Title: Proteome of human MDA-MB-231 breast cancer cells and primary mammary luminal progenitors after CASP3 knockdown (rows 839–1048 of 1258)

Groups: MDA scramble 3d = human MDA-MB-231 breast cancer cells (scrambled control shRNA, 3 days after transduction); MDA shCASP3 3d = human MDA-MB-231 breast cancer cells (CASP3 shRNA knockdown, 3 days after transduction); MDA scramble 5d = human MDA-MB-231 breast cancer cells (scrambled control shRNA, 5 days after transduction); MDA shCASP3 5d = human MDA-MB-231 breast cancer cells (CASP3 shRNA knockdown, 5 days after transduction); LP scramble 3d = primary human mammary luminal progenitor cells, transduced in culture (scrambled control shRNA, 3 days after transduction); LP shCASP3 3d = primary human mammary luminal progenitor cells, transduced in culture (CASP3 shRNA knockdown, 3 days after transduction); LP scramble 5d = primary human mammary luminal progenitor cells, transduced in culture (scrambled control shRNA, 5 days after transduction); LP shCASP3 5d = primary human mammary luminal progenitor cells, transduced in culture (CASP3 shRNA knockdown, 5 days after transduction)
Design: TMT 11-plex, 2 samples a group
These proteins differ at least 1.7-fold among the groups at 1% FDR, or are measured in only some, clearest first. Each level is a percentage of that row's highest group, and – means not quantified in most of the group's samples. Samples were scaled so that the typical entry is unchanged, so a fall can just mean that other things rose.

gene	accession	description	MDA scramble 3d	MDA shCASP3 3d	MDA scramble 5d	MDA shCASP3 5d	LP scramble 3d	LP shCASP3 3d	LP scramble 5d	LP shCASP3 5d
ACO1	P21399	Cytoplasmic aconitate hydratase	98	100	84	79	57	63	57	63
RHPN2	Q8IUC4	Rhophilin-2	56	59	56	64	64	97	65	100
RAB23	Q9ULC3	Ras-related protein Rab-23	92	100	79	76	47	42	48	49
PCNA	P12004	Proliferating cell nuclear antigen	87	100	70	66	80	56	78	55
RPL35	P42766	Large ribosomal subunit protein uL29	50	55	57	71	100	85	97	78
CNN3	Q15417	Calponin-3	50	49	60	59	100	66	97	62
GSTO1	P78417	Glutathione S-transferase omega-1	87	96	100	71	67	58	62	56
DOCK1	Q14185	Dedicator of cytokinesis protein 1	81	72	66	100	46	71	44	69
ERRFI1	Q9UJM3	ERBB receptor feedback inhibitor 1	74	58	100	74	45	43	50	44
CD274	Q9NZQ7	Programmed cell death 1 ligand 1	90	86	84	100	64	54	62	58
MCM3	P25205	DNA replication licensing factor MCM3	83	100	55	82	85	74	85	71
ING1	Q9UK53	Inhibitor of growth protein 1	65	62	56	100	52	51	52	85
CIAPIN1	Q6FI81	Anamorsin	55	54	59	56	99	74	100	74
ZFAND3	Q9H8U3	AN1-type zinc finger protein 3	94	97	90	100	55	64	54	65
MDP1	Q86V88	Magnesium-dependent phosphatase 1	96	100	80	92	49	55	53	61
SYNE2	Q8WXH0	Nesprin-2	59	55	56	65	76	83	80	100
CD81	P60033	CD81 antigen	67	61	86	50	89	54	100	53
CDKAL1	Q5VV42	Threonylcarbamoyladenosine tRNA methylthiotransferase	100	83	77	80	51	56	51	56
ITGB4	P16144	Integrin beta-4	51	54	50	76	95	82	100	84
MED20	Q9H944	Mediator of RNA polymerase II transcription subunit 20	83	81	72	100	52	59	56	65
CD320	Q9NPF0	CD320 antigen	94	100	78	97	49	63	52	62
NFAT5	O94916	Nuclear factor of activated T-cells 5	72	66	66	100	46	66	50	65
NOL7	Q9UMY1	U3 small nucleolar RNA-associated protein NOL7	83	87	81	100	61	61	59	55
IST1	P53990	IST1 homolog	53	52	64	61	95	85	100	84
RAD23A	P54725	UV excision repair protein RAD23 homolog A	72	76	71	100	53	64	55	66
MTO1	Q9Y2Z2	5-taurinomethyluridine-[tRNA] synthase subunit MTO1, mitochondrial	83	76	66	100	49	73	54	70
TRIP6	Q15654	Thyroid receptor-interacting protein 6	55	56	59	60	98	91	100	98
LRATD2	Q96KN1	Protein LRATD2	59	54	66	61	92	100	90	90
PNN	Q9H307	Pinin	82	84	83	100	56	65	56	65
FDPS	P14324	Farnesyl pyrophosphate synthase	46	45	65	53	100	93	99	70
SNX30	Q5VWJ9	Sorting nexin-30	97	100	90	97	71	53	69	68
LAMB2	P55268	Laminin subunit beta-2	75	79	84	100	54	74	56	86
RAD21	O60216	Double-strand-break repair protein rad21 homolog	100	91	87	77	63	58	63	56
JPT2	Q9H910	Jupiter microtubule associated homolog 2	55	50	54	65	100	81	97	81
PTPN21	Q16825	Tyrosine-protein phosphatase non-receptor type 21	75	69	81	100	49	71	47	72
FRMD6	Q96NE9	FERM domain-containing protein 6	81	60	100	65	87	57	82	52
GNA11	P29992	Guanine nucleotide-binding protein subunit alpha-11	48	37	56	36	75	77	83	100
ADGRE2	Q9UHX3	Adhesion G protein-coupled receptor E2	75	71	58	100	42	65	45	67
P3H1	Q32P28	Prolyl 3-hydroxylase 1	94	89	84	100	48	62	49	67
CDCA3	Q99618	Cell division cycle-associated protein 3	100	89	73	90	55	59	57	61
SREK1	Q8WXA9	Splicing regulatory glutamine/lysine-rich protein 1	97	96	100	86	59	61	57	67
LGMN	Q99538	Legumain	56	53	71	49	92	100	93	99
MYO1D	O94832	Unconventional myosin-Id	54	53	53	61	100	80	100	79
GTF2F1	P35269	General transcription factor IIF subunit 1	76	85	60	100	48	61	48	62
TPI1	P60174	Triosephosphate isomerase	67	72	79	57	100	88	97	87
UBE2H	P62256	Ubiquitin-conjugating enzyme E2 H	62	57	59	76	67	99	65	100
MYCBP	Q99417	c-Myc-binding protein	72	76	81	57	100	67	98	67
SNX9	Q9Y5X1	Sorting nexin-9	56	57	77	58	100	82	92	78
TRAFD1	O14545	TRAF-type zinc finger domain-containing protein 1	48	45	46	100	54	51	55	64
ERCC6L	Q2NKX8	DNA excision repair protein ERCC-6-like	100	99	83	91	68	59	69	57
ATL1	Q8WXF7	Atlastin-1	43	44	41	47	91	69	100	86
CAPZA1	P52907	F-actin-capping protein subunit alpha-1	67	55	79	52	99	81	100	81
LARS1	Q9P2J5	Leucine--tRNA ligase, cytoplasmic	77	78	100	65	63	57	61	56
POP7	O75817	Ribonuclease P protein subunit p20	84	86	67	100	57	64	52	64
NANOG	Q9H9S0	Homeobox protein NANOG	67	60	100	86	56	88	53	66
SGPL1	O95470	Sphingosine-1-phosphate lyase 1	64	57	61	52	90	80	100	80
PRKACB	P22694	cAMP-dependent protein kinase catalytic subunit beta	84	90	100	69	56	51	56	48
SPCS3	P61009	Signal peptidase complex subunit 3	61	53	76	69	90	86	100	93
ISCU	Q9H1K1	Iron-sulfur cluster assembly enzyme ISCU	97	100	78	67	43	57	42	55
COA6	Q5JTJ3	Cytochrome c oxidase assembly factor 6 homolog	94	100	84	98	55	76	58	71
LOXL4	Q96JB6	Lysyl oxidase homolog 4	56	51	57	66	59	58	56	100
NDUFA6	P56556	NADH dehydrogenase [ubiquinone] 1 alpha subcomplex subunit 6	69	69	70	55	91	100	91	99
PVR	P15151	Poliovirus receptor	97	100	93	85	84	68	85	55
NDUFA4	O00483	Cytochrome c oxidase subunit NDUFA4	96	100	91	73	53	63	57	46
MKI67	P46013	Proliferation marker protein Ki-67	99	100	66	99	58	48	58	50
NUDCD2	Q8WVJ2	NudC domain-containing protein 2	78	88	73	100	59	59	57	59
ITGA3	P26006	Integrin alpha-3	94	91	100	79	83	55	79	70
MFGE8	Q08431	Lactadherin	79	80	100	71	50	58	51	53
MMP14	P50281	Matrix metalloproteinase-14	79	62	100	63	56	59	56	58
PTPRM	P28827	Receptor-type tyrosine-protein phosphatase mu	87	82	100	89	53	70	51	69
USP32	Q8NFA0	Ubiquitin carboxyl-terminal hydrolase 32	100	97	76	95	46	84	48	85
GARS1	P41250	Glycine--tRNA ligase	70	72	100	76	65	56	58	54
STBD1	O95210	Starch-binding domain-containing protein 1	53	57	56	56	95	92	100	86
DDX6	P26196	Probable ATP-dependent RNA helicase DDX6	55	60	59	59	97	74	100	70
DNAJB12	Q9NXW2	DnaJ homolog subfamily B member 12	73	79	52	90	82	100	86	100
UNC119B	A6NIH7	Protein unc-119 homolog B	43	41	47	46	99	69	100	73
LPP	Q93052	Lipoma-preferred partner	65	59	72	56	100	87	99	86
DAB2IP	Q5VWQ8	Disabled homolog 2-interacting protein	65	65	56	73	94	92	95	100
PCNP	Q8WW12	PEST proteolytic signal-containing nuclear protein	53	51	53	62	100	68	95	67
UBE2L3	P68036	Ubiquitin-conjugating enzyme E2 L3	55	58	70	50	98	71	100	68
EEF1E1	O43324	Eukaryotic translation elongation factor 1 epsilon-1	92	100	93	88	58	60	51	67
PRAF2	O60831	PRA1 family protein 2	100	92	79	46	55	46	58	42
NMT2	O60551	Glycylpeptide N-tetradecanoyltransferase 2	77	76	100	74	54	52	57	52
SCAF4	O95104	SR-related and CTD-associated factor 4	69	72	57	100	46	48	46	46
CMBL	Q96DG6	Carboxymethylenebutenolidase homolog	60	62	100	69	52	46	51	45
PPA2	Q9H2U2	Inorganic pyrophosphatase 2, mitochondrial	76	82	100	57	71	76	73	77
C1orf198	Q9H425	Uncharacterized protein C1orf198	56	48	70	73	82	100	82	91
COA4	Q9NYJ1	Cytochrome c oxidase assembly factor 4 homolog, mitochondrial	93	87	100	98	54	68	56	58
CDC23	Q9UJX2	Cell division cycle protein 23 homolog	93	84	100	74	59	56	61	61
MAPK3	P27361	Mitogen-activated protein kinase 3	67	70	69	57	79	87	78	100
CDC27	P30260	Cell division cycle protein 27 homolog	94	100	76	73	62	53	60	55
H2AC25	Q7L7L0	Histone H2A type 3	84	100	88	75	63	56	60	55
HMGB2	P26583	High mobility group protein B2	68	84	90	100	59	58	54	51
CCDC86	Q9H6F5	Coiled-coil domain-containing protein 86	76	83	73	100	58	66	55	57
TAP2	Q03519	Antigen peptide transporter 2	62	52	52	64	87	94	92	100
VDAC1	P21796	Non-selective voltage-gated ion channel VDAC1	79	74	100	57	82	83	75	81
NFIA	Q12857	Nuclear factor 1 A-type	94	72	100	94	71	59	67	52
CKS1B	P61024	Cyclin-dependent kinases regulatory subunit 1	99	100	55	79	55	51	49	45
UBA5	Q9GZZ9	Ubiquitin-like modifier-activating enzyme 5	52	49	54	52	97	88	100	89
MAST4	O15021	Microtubule-associated serine/threonine-protein kinase 4	63	58	57	86	73	89	70	100
ADAM8	P78325	Disintegrin and metalloproteinase domain-containing protein 8	100	88	90	94	51	64	50	68
CHRAC1	Q9NRG0	Chromatin accessibility complex protein 1	100	85	81	73	54	52	55	48
ZC3H13	Q5T200	Zinc finger CCCH domain-containing protein 13	93	100	83	89	54	63	58	64
ME1	P48163	NADP-dependent malic enzyme	57	59	73	62	100	91	99	87
SCRN1	Q12765	Secernin-1	77	82	100	71	66	56	66	60
SSRP1	Q08945	FACT complex subunit SSRP1	96	100	79	84	55	60	54	67
AURKA	O14965	Aurora kinase A	100	97	75	79	53	56	54	53
RBBP6	Q7Z6E9	E3 ubiquitin-protein ligase RBBP6	74	77	70	100	51	59	57	65
MYL6B	P14649	Myosin light chain 6B	79	86	100	83	58	60	58	67
SERPINB8	P50452	Serpin B8	62	61	62	58	96	84	100	90
ATAT1	Q5SQI0	Alpha-tubulin N-acetyltransferase 1	74	83	75	100	51	62	56	74
SAMHD1	Q9Y3Z3	Deoxynucleoside triphosphate triphosphohydrolase SAMHD1	83	94	75	100	56	61	57	64
RTRAF	Q9Y224	RNA transcription, translation and transport factor protein	66	78	76	53	100	63	84	66
AURKB	Q96GD4	Aurora kinase B	100	95	72	74	45	68	45	65
SRSF6	Q13247	Serine/arginine-rich splicing factor 6	86	93	61	100	44	68	43	83
ACAD8	Q9UKU7	Isobutyryl-CoA dehydrogenase, mitochondrial	100	100	90	96	52	64	53	66
CFB	P00751	Complement factor B	58	57	53	62	37	65	35	100
SYNPO	Q8N3V7	Synaptopodin	59	64	49	92	57	75	63	100
SYNM	O15061	Synemin	88	87	82	100	50	61	51	66
ARPC5L	Q9BPX5	Actin-related protein 2/3 complex subunit 5-like protein	54	53	68	45	100	74	99	76
INCENP	Q9NQS7	Inner centromere protein	100	91	97	80	47	48	45	50
FAM120B	Q96EK7	Constitutive coactivator of peroxisome proliferator-activated receptor gamma	83	75	72	100	55	59	57	60
MICALL2	Q8IY33	MICAL-like protein 2	49	47	43	56	83	91	84	100
RXRB	P28702	Retinoic acid receptor RXR-beta	83	78	74	100	52	69	53	68
REL	Q04864	Proto-oncogene c-Rel	63	59	59	56	76	86	76	100
SKA2	Q8WVK7	Spindle and kinetochore-associated protein 2	100	97	71	91	71	65	71	56
NAT1	P18440	Arylamine N-acetyltransferase 1	55	51	59	50	99	77	100	89
ZNF384	Q8TF68	Zinc finger protein 384	87	90	80	100	54	82	54	83
ORC6	Q9Y5N6	Origin recognition complex subunit 6	70	60	58	100	56	71	53	76
KDSR	Q06136	3-ketodihydrosphingosine reductase	71	61	92	50	86	59	100	52
HDDC2	Q7Z4H3	5'-deoxynucleotidase HDDC2	85	100	80	56	49	56	42	63
ARF3	P61204	ADP-ribosylation factor 3	59	54	77	59	94	95	100	87
CHTOP	Q9Y3Y2	Chromatin target of PRMT1 protein	77	78	81	100	55	71	54	70
NEGR1	Q7Z3B1	Neuronal growth regulator 1	100	89	92	65	75	57	80	56
SKIC2	Q15477	Superkiller complex protein 2	64	55	70	72	93	96	93	100
TFE3	P19532	Transcription factor E3	38	43	36	43	100	88	87	95
EIF1	P41567	Eukaryotic translation initiation factor 1	93	100	55	88	59	64	60	57
LMNB2	Q03252	Lamin-B2	76	79	76	100	59	70	57	74
ZFP91	Q96JP5	E3 ubiquitin-protein ligase ZFP91	79	81	82	100	55	70	55	67
NARS2	Q96I59	Asparaginyl-tRNA synthetase	57	53	60	82	53	100	57	94
TPD52L2	O43399	Tumor protein D54	75	87	68	100	58	61	54	66
PCTP	Q9UKL6	Phosphatidylcholine transfer protein	69	56	57	55	100	82	100	76
FOSL2	P15408	Fos-related antigen 2	55	50	52	50	100	61	90	51
DDAH1	O94760	N(G),N(G)-dimethylarginine dimethylaminohydrolase 1	69	63	100	62	63	56	62	55
COTL1	Q14019	Coactosin-like protein	65	66	74	57	100	80	94	79
PSIP1	O75475	PC4 and SFRS1-interacting protein	83	92	98	100	60	58	66	53
EPG5	Q9HCE0	Ectopic P granules protein 5 homolog	88	100	88	70	51	53	41	55
PATJ	Q8NI35	InaD-like protein	72	56	37	39	100	57	96	59
SRF	P11831	Serum response factor	91	100	82	95	54	66	54	62
POLE3	Q9NRF9	DNA polymerase epsilon subunit 3	100	83	76	59	57	51	56	47
FAT1	Q14517	Protocadherin Fat 1	64	54	100	67	51	52	53	55
WRNIP1	Q96S55	ATPase WRNIP1	90	94	73	100	63	62	64	57
MRPS27	Q92552	Small ribosomal subunit protein mS27	97	100	86	74	65	57	65	62
LYN	P07948	Tyrosine-protein kinase Lyn	61	56	61	70	80	96	81	100
RPA2	P15927	Replication protein A 32 kDa subunit	96	100	88	89	57	61	58	63
CLIP1	P30622	CAP-Gly domain-containing linker protein 1	64	67	58	76	76	100	73	89
SENP1	Q9P0U3	Sentrin-specific protease 1	93	92	74	100	52	96	51	72
KIF11	P52732	Kinesin-like protein KIF11	100	75	68	65	61	51	62	53
PHLDA1	Q8WV24	Pleckstrin homology-like domain family A member 1	93	70	100	58	55	57	55	51
MTRES1	Q9P0P8	Mitochondrial transcription rescue factor 1	59	58	71	55	86	100	87	97
DOK1	Q99704	Docking protein 1	92	100	86	99	52	57	54	62
DDX19B	Q9UMR2	ATP-dependent RNA helicase DDX19B	52	59	57	73	100	86	96	91
AACS	Q86V21	Acetoacetyl-CoA synthetase	55	49	58	64	100	80	98	70
CENPC	Q03188	Centromere protein C	78	83	82	100	55	72	58	74
GPI	P06744	Glucose-6-phosphate isomerase	62	62	71	57	100	73	97	75
SSNA1	O43805	Microtubule nucleation factor SSNA1	68	76	55	84	97	100	96	95
PMF1	Q6P1K2	Polyamine-modulated factor 1	89	91	82	100	58	71	56	75
SULT1A4	P0DMN0	Sulfotransferase 1A4	53	53	49	61	86	92	91	100
C1orf52	Q8N6N3	UPF0690 protein C1orf52	74	88	65	100	55	58	54	56
SUV39H1	O43463	Histone-lysine N-methyltransferase SUV39H1	93	86	73	100	49	54	50	59
RPE	Q96AT9	Ribulose-phosphate 3-epimerase	58	66	58	53	100	82	97	82
VPS35	Q96QK1	Vacuolar protein sorting-associated protein 35	63	63	65	56	99	73	100	70
RBM15B	Q8NDT2	Putative RNA-binding protein 15B	76	69	86	100	52	82	52	85
SERF2	P84101	Small EDRK-rich factor 2	55	62	58	100	91	88	87	94
TMEM165	Q9HC07	Putative divalent cation/proton antiporter TMEM165	61	59	55	56	86	63	100	71
SCCPDH	Q8NBX0	Saccharopine dehydrogenase-like oxidoreductase	100	99	77	77	50	64	50	72
MTCH1	Q9NZJ7	Mitochondrial carrier homolog 1	92	81	100	76	46	50	42	57
POLD3	Q15054	DNA polymerase delta subunit 3	91	100	66	65	65	47	63	61
GNPDA1	P46926	Glucosamine-6-phosphate deaminase 1	74	74	100	73	52	60	53	58
CCDC59	Q9P031	Thyroid transcription factor 1-associated protein 26	74	80	83	100	53	69	52	61
AHCTF1	Q8WYP5	Protein ELYS	80	74	72	100	55	62	57	60
CRBN	Q96SW2	Protein cereblon	62	62	100	57	55	49	56	47
BOD1L1	Q8NFC6	Biorientation of chromosomes in cell division protein 1-like 1	79	81	77	100	57	61	55	60
ACYP1	P07311	Acylphosphatase-1	92	99	100	99	57	73	57	70
SELENBP1	Q13228	Methanethiol oxidase	57	52	59	43	59	78	56	100
TTC9C	Q8N5M4	Tetratricopeptide repeat protein 9C	85	89	86	100	51	62	53	64
DCAF1	Q9Y4B6	DDB1- and CUL4-associated factor 1	90	76	68	100	41	67	43	72
ELP5	Q8TE02	Elongator complex protein 5	100	96	94	93	57	59	65	62
PSME3IP1	Q9GZU8	PSME3-interacting protein	70	74	57	80	100	78	94	75
ITGA1	P56199	Integrin alpha-1	81	79	89	100	52	62	57	65
EPHA2	P29317	Ephrin type-A receptor 2	87	100	99	82	52	51	53	53
FUT8	Q9BYC5	Alpha-(1,6)-fucosyltransferase	97	88	97	100	59	75	57	80
FNDC3A	Q9Y2H6	Fibronectin type-III domain-containing protein 3A	66	56	77	64	95	100	100	94
GALM	Q96C23	Galactose mutarotase	89	86	100	84	55	64	53	64
FUNDC2	Q9BWH2	FUN14 domain-containing protein 2	82	83	89	100	54	76	56	70
AKT2	P31751	RAC-beta serine/threonine-protein kinase	57	49	53	67	95	73	100	66
KHDC4	Q7Z7F0	KH homology domain-containing protein 4	83	81	92	100	56	77	54	74
HDHD2	Q9H0R4	Haloacid dehalogenase-like hydrolase domain-containing protein 2	61	65	62	49	95	100	97	89
ERO1A	Q96HE7	ERO1-like protein alpha	66	63	78	54	98	89	100	88
ANLN	Q9NQW6	Anillin	100	79	70	72	52	47	52	47
SNX7	Q9UNH6	Sorting nexin-7	55	52	72	78	78	100	84	82
ZNF574	Q6ZN55	Zinc finger protein 574	61	59	60	79	54	91	46	100
SUPV3L1	Q8IYB8	ATP-dependent RNA helicase SUPV3L1, mitochondrial	81	78	79	100	56	62	56	65
DDX27	Q96GQ7	Probable ATP-dependent RNA helicase DDX27	81	81	90	100	59	68	56	64
GOLM2	Q6P4E1	Protein GOLM2	64	48	100	58	65	56	65	61
APOE	P02649	Apolipoprotein E	100	85	59	60	57	58	53	59
LAMTOR5	O43504	Ragulator complex protein LAMTOR5	57	66	61	54	96	97	93	100
ATP5F1E	P56381	ATP synthase F(1) complex subunit epsilon, mitochondrial	94	100	71	78	54	69	52	71
TUBGCP2	Q9BSJ2	Gamma-tubulin complex component 2	84	92	84	100	56	54	51	50
ARFGEF1	Q9Y6D6	Brefeldin A-inhibited guanine nucleotide-exchange protein 1	53	46	58	71	75	90	81	100